# Polar metabolites in plasma of three mouse strains on chow or high-fat diet with gut-targeting antibiotics (HILIC positive mode)

C57BL/6J, 129S1/SvImJ and 129S6/SvEvTac mice were kept on standard chow, or switched from 7 to 11 weeks of age to a lard-based high-fat diet (60% of calories from fat). The high-fat groups drank plain water (placebo), vancomycin, which mainly kills Gram-positive bacteria, or metronidazole, which mainly kills anaerobes, starting a week before the diet change. Plasma was taken after a 2-hour fast and profiled for polar metabolites such as amino acids, acylcarnitines and choline derivatives.

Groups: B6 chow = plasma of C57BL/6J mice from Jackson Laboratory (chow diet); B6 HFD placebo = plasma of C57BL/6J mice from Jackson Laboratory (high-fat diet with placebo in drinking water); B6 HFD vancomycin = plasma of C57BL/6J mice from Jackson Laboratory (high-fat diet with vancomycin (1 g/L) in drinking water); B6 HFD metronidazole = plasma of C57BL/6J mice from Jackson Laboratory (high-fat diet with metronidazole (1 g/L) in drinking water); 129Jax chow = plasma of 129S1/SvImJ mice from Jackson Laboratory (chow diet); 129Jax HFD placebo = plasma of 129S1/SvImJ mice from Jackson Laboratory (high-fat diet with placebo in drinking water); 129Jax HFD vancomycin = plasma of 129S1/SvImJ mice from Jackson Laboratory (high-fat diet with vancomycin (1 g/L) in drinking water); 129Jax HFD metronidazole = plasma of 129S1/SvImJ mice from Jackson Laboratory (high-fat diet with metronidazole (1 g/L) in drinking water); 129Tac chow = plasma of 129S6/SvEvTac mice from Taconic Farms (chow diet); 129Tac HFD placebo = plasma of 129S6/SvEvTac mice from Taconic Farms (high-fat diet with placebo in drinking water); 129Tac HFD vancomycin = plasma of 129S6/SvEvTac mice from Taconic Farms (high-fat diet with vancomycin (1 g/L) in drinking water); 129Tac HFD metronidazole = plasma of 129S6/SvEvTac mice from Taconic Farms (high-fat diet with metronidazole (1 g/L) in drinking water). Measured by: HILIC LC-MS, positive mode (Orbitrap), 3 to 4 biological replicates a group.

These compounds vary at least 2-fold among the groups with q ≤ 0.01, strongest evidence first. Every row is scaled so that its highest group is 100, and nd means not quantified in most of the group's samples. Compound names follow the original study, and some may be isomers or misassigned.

name,B6 chow,B6 HFD placebo,B6 HFD vancomycin,B6 HFD metronidazole,129Jax chow,129Jax HFD placebo,129Jax HFD vancomycin,129Jax HFD metronidazole,129Tac chow,129Tac HFD placebo,129Tac HFD vancomycin,129Tac HFD metronidazole
Trimethylamine N-oxide,100,39,2,15,35,8,2,8,64,12,7,9
CAR 5:0,27,13,9,17,66,33,37,40,100,44,66,68
CAR 7:0,100,16,11,19,54,7,3,14,72,13,7,8
Acetylcholine,66,30,29,31,100,47,33,42,87,41,36,43
CAR 9:0,100,32,7,18,65,16,8,20,78,7,11,8
Carnosine,52,53,51,77,13,33,12,33,18,14,24,100
CAR 6:0,100,32,24,28,64,20,16,20,73,17,18,19
Thymidine,100,95,99,72,24,29,20,24,28,22,26,37
CAR 4:0,77,28,22,31,79,25,20,27,100,26,30,30
CAR 3:0,41,24,18,32,68,27,37,50,100,56,54,56
Anthranilic acid,40,60,18,71,68,86,77,100,47,80,67,92
CAR 2:0,99,47,42,42,91,63,52,56,100,54,49,49
CAR 5:1,54,45,29,30,95,71,69,61,84,65,80,100
N-Acetylglycine,36,80,100,52,15,24,18,27,22,19,13,21
GABA,38,29,24,44,92,100,81,90,78,71,78,82
Dimethylglycine,53,31,29,35,55,43,47,50,100,48,50,78
Carnitine,68,43,37,48,84,54,48,50,100,61,61,56
Threonine,29,47,35,46,35,49,58,49,54,68,100,93
Ureidopropionic acid,56,97,86,100,30,47,54,81,37,64,67,80
Anserine,51,58,46,72,27,47,21,34,20,18,25,100
Glycerophosphocholine,20,26,16,48,43,100,66,67,29,51,36,26
Valine,48,60,45,58,48,59,77,71,57,74,100,93
CAR 18:0,51,90,78,75,52,94,88,100,37,79,85,81
Deoxycytidine,48,54,58,51,54,100,56,79,33,63,57,78
CAR 4:0;O,70,49,36,47,76,100,75,91,53,38,37,40
Kynurenic acid,36,33,30,30,53,30,35,43,43,37,58,100
NMMA,58,46,47,46,62,39,43,47,100,52,58,67
1-Methylnicotinamide,71,42,34,84,62,90,96,100,77,32,35,62
CAR 18:1;O,85,79,72,62,63,97,66,100,28,42,38,52
Proline,45,53,43,58,37,55,43,51,55,65,100,96
CAR 18:1,94,96,100,70,58,79,62,100,32,57,54,63
Cytosine,52,53,59,51,60,100,57,74,37,60,55,72
Tyrosine,43,45,40,48,36,41,52,48,43,57,72,100
CAR 16:0;O,76,83,68,65,84,95,77,100,38,46,35,35
Taurine,36,34,35,54,53,100,60,70,37,59,51,65
Betaine,90,57,59,66,74,56,53,62,100,48,47,60
CAR 16:0,83,89,100,67,66,65,50,67,43,40,40,50

Trimethylamine N-oxide, which the liver makes from trimethylamine released by gut bacteria from dietary choline and carnitine, is highest in chow-fed mice, particularly C57BL/6J and 129S6. Several short- and medium-chain acylcarnitines (C6, C7, C9) follow the same chow-high pattern. Thymidine is markedly higher in all C57BL/6J groups than in either 129 substrain.